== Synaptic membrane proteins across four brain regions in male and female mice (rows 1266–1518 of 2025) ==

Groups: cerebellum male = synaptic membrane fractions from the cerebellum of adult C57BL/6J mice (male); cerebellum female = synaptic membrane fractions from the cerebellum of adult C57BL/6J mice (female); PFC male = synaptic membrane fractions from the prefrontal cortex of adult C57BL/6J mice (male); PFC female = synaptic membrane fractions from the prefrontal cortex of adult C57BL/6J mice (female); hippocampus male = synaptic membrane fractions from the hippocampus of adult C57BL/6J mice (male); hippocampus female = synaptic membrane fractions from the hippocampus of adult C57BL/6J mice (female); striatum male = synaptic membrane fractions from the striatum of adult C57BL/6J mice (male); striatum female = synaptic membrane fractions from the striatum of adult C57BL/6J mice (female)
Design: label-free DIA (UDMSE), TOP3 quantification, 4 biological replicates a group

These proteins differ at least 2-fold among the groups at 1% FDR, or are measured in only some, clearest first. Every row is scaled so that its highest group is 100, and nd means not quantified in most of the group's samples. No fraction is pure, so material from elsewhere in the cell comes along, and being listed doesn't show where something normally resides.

gene name	accession	protein name	cerebellum male	cerebellum female	PFC male	PFC female	hippocampus male	hippocampus female	striatum male	striatum female
Ctnnd2	O35927	Catenin delta-2	38	38	72	83	97	100	58	63
Arap2	Q8BZ05	Arf-GAP with Rho-GAP domain, ANK repeat and PH domain-containing protein 2	71	100	51	50	59	80	35	32
Nono	Q99K48	Non-POU domain-containing octamer-binding protein	80	100	28	41	25	32	32	43
Ywhaq	P68254	14-3-3 protein theta	100	89	55	56	60	59	48	47
Gss	P51855	Glutathione synthetase	93	100	59	51	92	90	45	40
Ccdc88c	Q6VGS5	Protein Daple	38	31	100	93	76	67	42	40
Dynll2	Q9D0M5	Dynein light chain 2, cytoplasmic	73	70	81	81	43	46	100	100
Spg11	Q3UHA3	Spatacsin	100	71	26	58	63	57	38	41
Add3	Q9QYB5	Gamma-adducin	96	100	50	50	62	57	66	67
Aco1	P28271	Cytoplasmic aconitate hydratase	44	35	51	39	77	43	98	100
Prpf19	Q99KP6	Pre-mRNA-processing factor 19	100	100	29	43	32	35	27	34
Srcin1	Q9QWI6	SRC kinase signaling inhibitor 1	46	51	88	91	96	100	58	57
Tbc1d4	Q8BYJ6	TBC1 domain family member 4	78	100	nd	nd	nd	nd	23	27
Atic	Q9CWJ9	Bifunctional purine biosynthesis protein ATIC	59	66	94	85	98	100	39	36
Slc8a1	P70414	Sodium/calcium exchanger 1	49	59	61	81	97	100	38	43
Arhgap44	Q5SSM3	Rho GTPase-activating protein 44	44	53	82	100	80	72	62	56
Lzts2	Q91YU6	Leucine zipper putative tumor suppressor 2	nd	nd	56	18	nd	nd	97	100
Plxnb2	B2RXS4	Plexin-B2	100	96	47	62	58	53	37	37
Nfu1	Q9QZ23	NFU1 iron-sulfur cluster scaffold homolog, mitochondrial	84	67	100	65	96	97	33	28
Scg2	Q03517	Secretogranin-2	53	49	79	86	100	81	41	31
Hsp90b1	P08113	Endoplasmin	91	99	94	90	93	100	50	53
Dscaml1	Q4VA61	Cell adhesion molecule DSCAML1	32	50	14	18	nd	nd	100	94
Jph3	Q9ET77	Junctophilin-3	35	33	73	78	88	100	46	49
Ubqln2	Q9QZM0	Ubiquilin-2	100	77	76	49	31	nd	22	18
Pgrmc2	Q80UU9	Membrane-associated progesterone receptor component 2	50	54	42	45	35	35	75	100
Ndufaf3	Q9JKL4	NADH dehydrogenase [ubiquinone] 1 alpha subcomplex assembly factor 3	32	31	100	72	53	43	47	37
Ruvbl2	Q9WTM5	RuvB-like 2	73	100	40	37	43	42	38	35
Hapln4	Q80WM4	Hyaluronan and proteoglycan link protein 4	85	100	35	28	nd	nd	69	73
Cox5b	P19536	Cytochrome c oxidase subunit 5B, mitochondrial	74	73	100	83	82	71	42	42
Rpl35a	O55142	Large ribosomal subunit protein eL33	57	49	48	43	39	34	95	100
Eprs1	Q8CGC7	Bifunctional glutamate/proline--tRNA ligase	79	80	29	38	100	79	53	55
Psmc3	O88685	26S proteasome regulatory subunit 6A	100	90	77	74	57	50	38	19
Ppp1r12b	Q8BG95	Protein phosphatase 1 regulatory subunit 12B	76	100	42	41	56	50	29	nd
Ak3	Q9WTP7	GTP:AMP phosphotransferase AK3, mitochondrial	54	62	54	51	28	43	94	100
Cpd	O89001	Carboxypeptidase D	57	60	100	86	74	80	37	44
Slc25a19	Q9DAM5	Mitochondrial thiamine pyrophosphate carrier	29	32	95	44	46	88	98	100
Acat2	Q8CAY6	Acetyl-CoA acetyltransferase, cytosolic	38	nd	43	37	nd	nd	100	97
Smarca5	Q91ZW3	SWI/SNF-related matrix-associated actin-dependent regulator of chromatin subfamily A member 5	72	90	68	55	39	28	94	100
Wnk1	P83741	Serine/threonine-protein kinase WNK1	100	98	56	49	41	44	43	44
Ankrd26	Q811D2	Ankyrin repeat domain-containing protein 26	100	92	35	32	69	52	88	79
Ccdc18	Q640L5	Coiled-coil domain-containing protein 18	100	58	25	39	36	37	22	16
Npm1	Q61937	Nucleophosmin	67	73	51	100	17	nd	51	51
Ndufa10	Q99LC3	NADH dehydrogenase [ubiquinone] 1 alpha subcomplex subunit 10, mitochondrial	49	42	94	74	45	34	95	100
Snap23	O09044	Synaptosomal-associated protein 23	100	92	38	50	45	45	48	57
Mtpn	P62774	Myotrophin	93	75	70	81	100	81	39	35
Bsn	O88737	Protein bassoon	62	59	85	82	93	100	50	48
Dync1i2	O88487	Cytoplasmic dynein 1 intermediate chain 2	94	100	54	64	58	51	32	32
Iba57	Q8CAK1	Iron-sulfur cluster assembly factor IBA57, mitochondrial	30	34	68	67	nd	nd	90	100
Nucks1	Q80XU3	Nuclear ubiquitous casein and cyclin-dependent kinase substrate 1	76	100	37	38	33	36	nd	nd
Rtn4	Q99P72	Reticulon-4	57	63	60	64	100	96	46	47
Hax1	O35387	HCLS1-associated protein X-1	26	nd	100	81	94	88	38	60
Kctd8	Q50H33	BTB/POZ domain-containing protein KCTD8	99	100	48	40	48	34	32	33
Pag1	Q3U1F9	Phosphoprotein associated with glycosphingolipid-enriched microdomains 1	100	77	33	39	45	59	37	34
Arl15	Q8BGR6	ADP-ribosylation factor-like protein 15	47	34	69	57	100	100	60	61
Blm	O88700	RecQ-like DNA helicase BLM	51	62	100	90	63	59	38	34
Cyb5r3	Q9DCN2	NADH-cytochrome b5 reductase 3	43	43	65	69	56	65	90	100
Ndufs6	P52503	NADH dehydrogenase [ubiquinone] iron-sulfur protein 6, mitochondrial	77	66	100	86	86	68	31	29
Rab8b	P61028	Ras-related protein Rab-8B	59	58	68	66	93	100	47	45
Rgs7	O54829	Regulator of G-protein signaling 7	92	89	69	88	38	51	92	100
Creld1	Q91XD7	Protein disulfide isomerase Creld1	45	41	86	100	80	84	68	72
Tubgcp2	Q921G8	Gamma-tubulin complex component 2	76	82	43	45	82	100	94	81
Arhgef9	Q3UTH8	Rho guanine nucleotide exchange factor 9	41	36	68	64	63	73	98	100
Snrpd3	P62320	Small nuclear ribonucleoprotein Sm D3	71	81	29	48	19	nd	80	100
Adam11	Q9R1V4	Disintegrin and metalloproteinase domain-containing protein 11	69	77	43	62	100	97	38	42
Slc4a8	Q8JZR6	Electroneutral sodium bicarbonate exchanger 1	48	47	95	100	76	81	75	75
Cacna1d	Q99246	Voltage-dependent L-type calcium channel subunit alpha-1D	100	100	58	nd	15	47	nd	nd
Zmpste24	Q80W54	CAAX prenyl protease 1 homolog	84	100	57	71	46	58	32	39
Rap1gap2	Q5SVL6	Rap1 GTPase-activating protein 2	39	42	73	59	100	99	51	43
Exoc2	Q9D4H1	Exocyst complex component 2	30	23	36	39	45	nd	91	100
Kif2b	Q8C0N1	Kinesin-like protein KIF2B	26	20	47	54	nd	nd	80	100
Akap7	Q7TN79	A-kinase anchor protein 7 isoform gamma	22	30	69	60	93	100	48	58
Ptrh2	Q8R2Y8	Peptidyl-tRNA hydrolase 2, mitochondrial	45	43	100	72	33	31	87	92
Banf1	O54962	Barrier-to-autointegration factor	94	100	31	33	29	21	30	32
Suclg2	Q9Z2I8	Succinate--CoA ligase [GDP-forming] subunit beta, mitochondrial	100	65	44	34	40	34	34	33
Khdrbs1	Q60749	KH domain-containing, RNA-binding, signal transduction-associated protein 1	63	97	84	100	20	33	79	90
Scn4b	Q7M729	Sodium channel regulatory subunit beta-4	nd	23	nd	nd	nd	nd	100	63
Smc1a	Q9CU62	Structural maintenance of chromosomes protein 1A	61	56	40	42	38	38	100	93
Cenpv	Q9CXS4	Centromere protein V	85	100	20	29	25	31	32	25
Osbpl10	S4R1M9	Oxysterol-binding protein-related protein 10	37	29	66	67	53	100	78	69
Basp1	Q91XV3	Brain acid soluble protein 1	45	45	85	92	97	100	71	75
Alyref	O08583	THO complex subunit 4	62	100	45	48	41	44	36	38
Maged1	Q9QYH6	Melanoma-associated antigen D1	37	34	100	84	67	71	46	57
Psma7	Q9Z2U0	Proteasome subunit alpha type-7	79	67	32	41	37	38	95	100
Nln	Q91YP2	Neurolysin, mitochondrial	38	38	97	100	80	80	89	75
Bri3bp	Q8BXV2	BRI3-binding protein	41	38	36	54	29	24	65	100
Eftud2	O08810	116 kDa U5 small nuclear ribonucleoprotein component	56	100	45	42	17	21	26	69
Mrpl15	Q9CPR5	Large ribosomal subunit protein uL15m	93	100	58	88	50	56	35	32
Oxr1	Q4KMM3	Oxidation resistance protein 1	60	53	48	48	79	100	31	25
Sez6l	Q6P1D5	Seizure 6-like protein	53	47	77	77	88	100	nd	nd
Micos13	Q8R404	MICOS complex subunit MIC13	66	90	76	59	13	46	88	100
Scn3b	Q8BHK2	Sodium channel regulatory subunit beta-3	nd	18	30	41	91	100	28	37
Dnajc11	Q5U458	DnaJ homolog subfamily C member 11	49	52	100	100	82	82	99	95
Plch2	A2AP18	1-phosphatidylinositol 4,5-bisphosphate phosphodiesterase eta-2	100	95	39	46	52	50	57	68
Cryzl2	Q3UNZ8	Quinone oxidoreductase-like protein 2	65	42	21	26	nd	nd	95	100
Idh1	O88844	Isocitrate dehydrogenase [NADP] cytoplasmic	100	90	47	60	57	65	40	43
Wiz	O88286	Protein Wiz	57	58	65	65	55	50	100	95
Cdk18	Q04899	Cyclin-dependent kinase 18	24	nd	45	46	nd	nd	100	97
Arf6	P62331	ADP-ribosylation factor 6	61	53	48	49	41	34	92	100
Rps15a	P62245	Small ribosomal subunit protein uS8	48	63	54	58	49	49	93	100
Psip1	Q99JF8	PC4 and SFRS1-interacting protein	76	100	16	20	22	19	37	26
Nipsnap2	O55126	Protein NipSnap homolog 2	37	42	47	39	40	45	96	100
Mrpl21	Q9D1N9	Large ribosomal subunit protein bL21m	35	33	65	55	56	45	100	98
Tspan2	Q922J6	Tetraspanin-2	62	69	36	50	72	71	67	100
Cep170	Q6A065	Centrosomal protein of 170 kDa	84	100	62	71	92	91	46	42
Ndrg1	Q62433	Protein NDRG1	66	66	42	48	65	71	89	100
Iglon5	Q8HW98	IgLON family member 5	100	94	42	40	40	56	46	42
Itgam	P05555	Integrin alpha-M	100	100	46	nd	43	48	34	33
Nhsl2	B1AXH1	NHS-like protein 2	38	41	41	43	90	100	44	44
Slc30a9	Q5IRJ6	Proton-coupled zinc antiporter SLC30A9, mitochondrial	81	100	53	47	44	42	51	48
Rps6	P62754	Small ribosomal subunit protein eS6	50	81	41	37	51	58	100	87
Rpl5	P47962	Large ribosomal subunit protein uL18	92	100	70	85	84	86	54	42
Timm29	Q8BGX2	Mitochondrial import inner membrane translocase subunit Tim29	38	42	100	92	79	78	60	77
Purb	O35295	Transcriptional regulator protein Pur-beta	83	100	69	81	76	74	42	43
Timm10b	Q9WV96	Mitochondrial import inner membrane translocase subunit Tim10 B	33	31	100	69	40	53	48	58
Jam2	Q9JI59	Junctional adhesion molecule B	100	89	40	59	43	55	56	59
Ilvbl	Q8BU33	2-hydroxyacyl-CoA lyase 2	42	32	58	23	23	nd	100	95
Sar1b	Q9CQC9	Small COPII coat GTPase SAR1B	33	34	30	13	nd	nd	100	95
Wdr7	Q920I9	WD repeat-containing protein 7	69	56	49	52	40	39	100	90
Cadm4	Q8R464	Cell adhesion molecule 4	100	100	46	53	55	58	67	67
Marcks	P26645	Myristoylated alanine-rich C-kinase substrate	99	100	45	40	38	38	48	57
Mcts1	Q9DB27	Malignant T-cell-amplified sequence 1	36	32	50	25	nd	nd	96	100
Rpl26	P61255	Large ribosomal subunit protein uL24	14	20	100	89	51	49	55	61
Pi4k2a	Q2TBE6	Phosphatidylinositol 4-kinase type 2-alpha	41	35	43	49	44	nd	96	100
Slc16a1	P53986	Monocarboxylate transporter 1	100	83	38	37	60	51	17	25
Myo1d	Q5SYD0	Unconventional myosin-Id	70	78	39	39	83	86	84	100
Rplp0	P14869	Large ribosomal subunit protein uL10	63	77	68	63	56	42	88	100
Dhrs7b	Q99J47	Dehydrogenase/reductase SDR family member 7B	43	55	73	71	80	100	86	90
Wdfy3	Q6VNB8	WD repeat and FYVE domain-containing protein 3	49	58	50	54	92	100	39	39
Chmp6	P0C0A3	Charged multivesicular body protein 6	81	76	60	69	100	79	37	32
Ndufa13	Q9ERS2	NADH dehydrogenase [ubiquinone] 1 alpha subcomplex subunit 13	44	43	100	81	50	32	88	95
Dysf	Q9ESD7	Dysferlin	23	24	45	54	63	66	94	100
Scn9a	Q62205	Sodium channel protein type 9 subunit alpha	100	92	42	34	68	56	77	74
Erlin2	Q8BFZ9	Erlin-2	87	100	46	54	54	53	67	68
Srp68	Q8BMA6	Signal recognition particle subunit SRP68	47	50	42	44	71	77	84	100
Ap2s1	P62743	AP-2 complex subunit sigma	60	50	64	56	62	54	100	92
Nptn	P97300	Neuroplastin	69	64	74	79	100	99	50	51
Cope	O89079	Coatomer subunit epsilon	94	100	42	42	43	45	45	50
Actg1	P63260	Actin, cytoplasmic 2	64	32	18	15	22	nd	100	72
Slc1a4	O35874	Neutral amino acid transporter A	63	81	56	58	45	42	100	84
Eif4a2	P10630	Eukaryotic initiation factor 4A-II	82	100	50	44	41	38	67	62
Ddn	Q80TS7	Dendrin	nd	nd	70	73	83	100	44	39
Nars1	Q8BP47	Asparagine--tRNA ligase, cytoplasmic	100	100	44	47	74	80	85	79
Pfkm	P47857	ATP-dependent 6-phosphofructokinase, muscle type	95	94	47	51	49	51	100	88
Nipsnap3b	Q9CQE1	Protein NipSnap homolog 3B	31	31	36	38	70	100	27	29
Cpt1a	P97742	Carnitine O-palmitoyltransferase 1, liver isoform	66	66	100	96	42	47	85	95
Dnah3	Q8BW94	Dynein axonemal heavy chain 3	62	91	85	84	100	84	46	54
Xpnpep3	B7ZMP1	Xaa-Pro aminopeptidase 3	39	42	100	93	64	49	72	69
Iqsec1	Q8R0S2	IQ motif and SEC7 domain-containing protein 1	43	48	87	86	91	100	64	60
Cyb5a	P56395	Cytochrome b5	69	66	95	100	95	92	52	49
Col6a6	Q8C6K9	Collagen alpha-6(VI) chain	48	46	33	22	97	100	nd	21
Arhgap30	Q640N3	Rho GTPase-activating protein 30	nd	nd	87	100	nd	24	nd	nd
Nup188	Q6ZQH8	Nucleoporin NUP188	88	100	49	65	nd	nd	31	31
Kcna4	Q61423	Potassium voltage-gated channel subfamily A member 4	nd	nd	41	45	51	52	90	100
Idh3a	Q9D6R2	Isocitrate dehydrogenase [NAD] subunit alpha, mitochondrial	76	75	100	89	97	84	55	49
Hadh	Q61425	Hydroxyacyl-coenzyme A dehydrogenase, mitochondrial	77	62	49	45	31	33	100	98
Slc27a4	Q91VE0	Long-chain fatty acid transport protein 4	53	58	55	51	41	41	100	87
Apool	Q78IK4	MICOS complex subunit Mic27	58	57	71	69	44	46	95	100
Pde4dip	Q80YT7	Myomegalin	35	26	59	59	67	100	31	31
Syt3	O35681	Synaptotagmin-3	71	68	60	64	100	93	40	37
Ptges2	Q8BWM0	Prostaglandin E synthase 2	48	41	100	75	51	48	94	94
Nucb2	P81117	Nucleobindin-2	41	42	96	91	90	100	nd	nd
Wdr47	Q8CGF6	WD repeat-containing protein 47	57	43	84	73	100	85	100	83
Dctn4	Q8CBY8	Dynactin subunit 4	100	92	52	59	50	43	80	71
Pip4k2c	Q91XU3	Phosphatidylinositol 5-phosphate 4-kinase type-2 gamma	39	43	62	66	47	37	100	96
Ppid	Q9CR16	Peptidyl-prolyl cis-trans isomerase D	87	58	56	100	28	15	85	76
Plgrkt	Q9D3P8	Plasminogen receptor (KT)	34	45	88	100	64	70	76	79
Rpl12	P35979	Large ribosomal subunit protein uL11	64	73	62	63	48	50	97	100
Atp1b1	P14094	Sodium/potassium-transporting ATPase subunit beta-1	70	55	64	74	91	100	49	49
Dicer1	Q8R418	Endoribonuclease Dicer	67	55	50	65	100	85	17	25
Prpsap2	Q8R574	Phosphoribosyl pyrophosphate synthase-associated protein 2	84	75	34	47	55	62	100	95
Apc	Q61315	Adenomatous polyposis coli protein	36	38	76	100	99	91	53	60
Rnf214	Q8BFU3	RING finger protein 214	71	94	54	49	100	91	32	29
Aifm3	Q3TY86	Apoptosis-inducing factor 3	100	81	46	57	53	58	45	41
Rpl10l	P86048	Large ribosomal subunit protein uL16-like	nd	nd	100	98	66	64	31	23
Evpl	Q9D952	Envoplakin	97	100	87	73	85	94	41	35
Igsf9b	E9PZ19	Protein turtle homolog B	36	38	80	73	79	100	35	33
Vps41	Q5KU39	Vacuolar protein sorting-associated protein 41 homolog	76	71	93	100	82	94	43	41
Abr	Q5SSL4	Active breakpoint cluster region-related protein	38	59	44	60	44	45	100	96
Gpi	P06745	Glucose-6-phosphate isomerase	53	38	51	59	39	37	100	94
Emc10	Q3TAS6	ER membrane protein complex subunit 10	83	71	77	100	50	25	79	81
Afdn	Q9QZQ1	Afadin	35	40	100	97	83	80	81	84
Ap1b1	O35643	AP-1 complex subunit beta-1	99	100	43	43	50	48	73	76
Nwd1	A6H603	NACHT domain- and WD repeat-containing protein 1	64	40	71	62	36	27	100	97
Rogdi	Q3TDK6	Protein rogdi homolog	59	63	28	33	41	45	95	100
Cask	O70589	Peripheral plasma membrane protein CASK	57	52	95	100	86	91	42	39
Col6a5	A6H584	Collagen alpha-5(VI) chain	48	43	33	22	97	100	88	33
Cntfr	O88507	Ciliary neurotrophic factor receptor subunit alpha	42	34	22	27	78	100	43	49
Dhrs7	Q9CXR1	Dehydrogenase/reductase SDR family member 7	45	45	36	39	100	49	26	24
Rras2	P62071	Ras-related protein R-Ras2	45	41	69	77	100	99	86	89
Mtfp1	Q9CRB8	Mitochondrial fission process protein 1	19	30	100	85	nd	nd	38	51
Dynll1	P63168	Dynein light chain 1, cytoplasmic	53	49	97	99	61	65	100	100
H2bc1	P70696	Histone H2B type 1-A	35	41	50	36	78	100	48	48
Actr10	Q9QZB7	Actin-related protein 10	100	99	50	42	49	49	89	87
Itgb1	P09055	Integrin beta-1	100	96	55	58	41	48	76	66
Eef1a2	P62631	Elongation factor 1-alpha 2	54	53	37	40	45	46	100	82
Cyb5r1	Q9DB73	NADH-cytochrome b5 reductase 1	48	46	79	72	54	46	100	99
Kcna3	P16390	Potassium voltage-gated channel subfamily A member 3	nd	nd	33	14	nd	nd	62	100
Slc25a1	Q8JZU2	Tricarboxylate transport protein, mitochondrial	43	41	100	85	89	81	90	97
Magi2	Q9WVQ1	Membrane-associated guanylate kinase, WW and PDZ domain-containing protein 2	100	93	81	80	58	47	50	45
Atr	Q9JKK8	Serine/threonine-protein kinase ATR	81	100	49	48	37	42	49	51
Cep135	Q6P5D4	Centrosomal protein of 135 kDa	21	21	100	47	nd	89	21	19
Micu1	Q8VCX5	Calcium uptake protein 1, mitochondrial	49	49	92	100	62	55	75	78
Pgd	Q9DCD0	6-phosphogluconate dehydrogenase, decarboxylating	99	81	56	51	41	35	100	97
Atad3a	Q925I1	ATPase family AAA domain-containing protein 3A	54	46	93	87	55	53	96	100
Tmod3	Q9JHJ0	Tropomodulin-3	97	100	31	31	62	50	nd	nd
Dock2	Q8C3J5	Dedicator of cytokinesis protein 2	98	100	33	27	38	52	nd	nd
Aldob	Q91Y97	Fructose-bisphosphate aldolase B	39	43	74	65	43	39	100	84
Cct5	P80316	T-complex protein 1 subunit epsilon	92	100	46	61	48	55	61	63
Gcat	O88986	2-amino-3-ketobutyrate coenzyme A ligase, mitochondrial	47	27	100	75	42	nd	47	60
Rab31	Q921E2	Ras-related protein Rab-31	84	86	60	61	84	100	38	41
L1cam	P11627	Neural cell adhesion molecule L1	60	66	83	100	95	91	48	54
Arfgef1	G3X9K3	Brefeldin A-inhibited guanine nucleotide-exchange protein 1	100	98	49	57	33	78	71	81
Hnrnpk	P61979	Heterogeneous nuclear ribonucleoprotein K	82	100	55	62	58	63	32	43
Gstm5	P48774	Glutathione S-transferase Mu 5	57	45	47	56	52	28	100	92
Rabggta	Q9JHK4	Geranylgeranyl transferase type-2 subunit alpha	54	42	52	42	49	44	99	100
Myh14	Q6URW6	Myosin-14	95	100	39	43	55	63	41	44
Slc25a18	Q9DB41	Mitochondrial glutamate carrier 2	49	52	100	94	71	77	66	73
Cadm3	Q99N28	Cell adhesion molecule 3	95	100	52	54	71	76	49	53
Glo1	Q9CPU0	Lactoylglutathione lyase	100	62	23	33	29	29	43	38
Hnrnpa3	Q8BG05	Heterogeneous nuclear ribonucleoprotein A3	96	100	30	39	41	35	41	52
Eps15l1	Q60902	Epidermal growth factor receptor substrate 15-like 1	99	100	47	47	88	89	53	72
Nrxn1	Q9CS84	Neurexin-1	49	55	96	100	92	92	95	95
Lin7b	O88951	Protein lin-7 homolog B	nd	nd	100	52	64	50	16	nd
Psmc5	P62196	26S proteasome regulatory subunit 8	100	95	60	50	78	77	53	45
Nmt1	O70310	Glycylpeptide N-tetradecanoyltransferase 1	46	47	42	49	39	42	96	100
Mag	P20917	Myelin-associated glycoprotein	94	100	44	52	80	81	48	67
Habp4	Q9JKS5	Intracellular hyaluronan-binding protein 4	45	74	87	100	42	35	46	42
Tbrg4	Q91YM4	FAST kinase domain-containing protein 4	36	42	66	70	56	58	92	100
Ddx6	P54823	Probable ATP-dependent RNA helicase DDX6	47	54	69	66	58	55	100	94
Abi2	P62484	Abl interactor 2	68	70	79	100	96	96	54	49
Usp46	P62069	Ubiquitin carboxyl-terminal hydrolase 46	100	95	73	84	51	45	59	60
Rftn2	Q8CHX7	Raftlin-2	100	96	36	62	41	57	63	60
Gpx4	O70325	Phospholipid hydroperoxide glutathione peroxidase GPX4	94	100	49	50	34	43	49	61
Celsr2	Q9R0M0	Cadherin EGF LAG seven-pass G-type receptor 2	84	80	91	100	65	59	58	49
Slc7a14	Q8BXR1	Solute carrier family 7 member 14	48	48	53	20	100	92	38	37
Ppp4r4	Q8C0Y0	Serine/threonine-protein phosphatase 4 regulatory subunit 4	85	100	38	35	51	51	63	55
Rps2	P25444	Small ribosomal subunit protein uS5	70	91	45	58	74	100	88	98
Cops8	Q8VBV7	COP9 signalosome complex subunit 8	65	60	36	46	57	46	100	95
Dync2h1	Q45VK7	Cytoplasmic dynein 2 heavy chain 1	49	47	56	46	49	52	95	100
Afg3l2	Q8JZQ2	Mitochondrial inner membrane m-AAA protease component AFG3L2	47	55	100	90	87	79	74	76
Dcx	O88809	Neuronal migration protein doublecortin	nd	nd	68	100	44	47	35	31
Psmd2	Q8VDM4	26S proteasome non-ATPase regulatory subunit 2	100	93	64	50	47	45	63	58
Adcyap1r1	P70205	Pituitary adenylate cyclase-activating polypeptide type I receptor	63	56	52	69	61	21	100	90
Slc17a7	Q3TXX4	Vesicular glutamate transporter 1	67	38	57	74	88	100	40	42
Samm50	Q8BGH2	Sorting and assembly machinery component 50 homolog	52	50	87	81	51	40	84	100
Mfn2	Q80U63	Mitofusin-2	42	43	100	92	68	64	57	63
Aldh2	P47738	Aldehyde dehydrogenase, mitochondrial	50	51	80	74	59	54	100	91
Asrgl1	Q8C0M9	Isoaspartyl peptidase/L-asparaginase	82	100	42	46	57	46	59	58
Dhdh	Q9DBB8	Trans-1,2-dihydrobenzene-1,2-diol dehydrogenase	100	98	41	49	nd	nd	83	82
Ptma	P26350	Prothymosin alpha	93	100	30	31	45	47	nd	nd
Tpi1	P17751	Triosephosphate isomerase	100	75	57	57	51	48	98	88
Gja1	P23242	Gap junction alpha-1 protein	95	100	47	58	93	95	54	54
Dock8	Q8C147	Dedicator of cytokinesis protein 8	83	100	41	42	72	68	55	51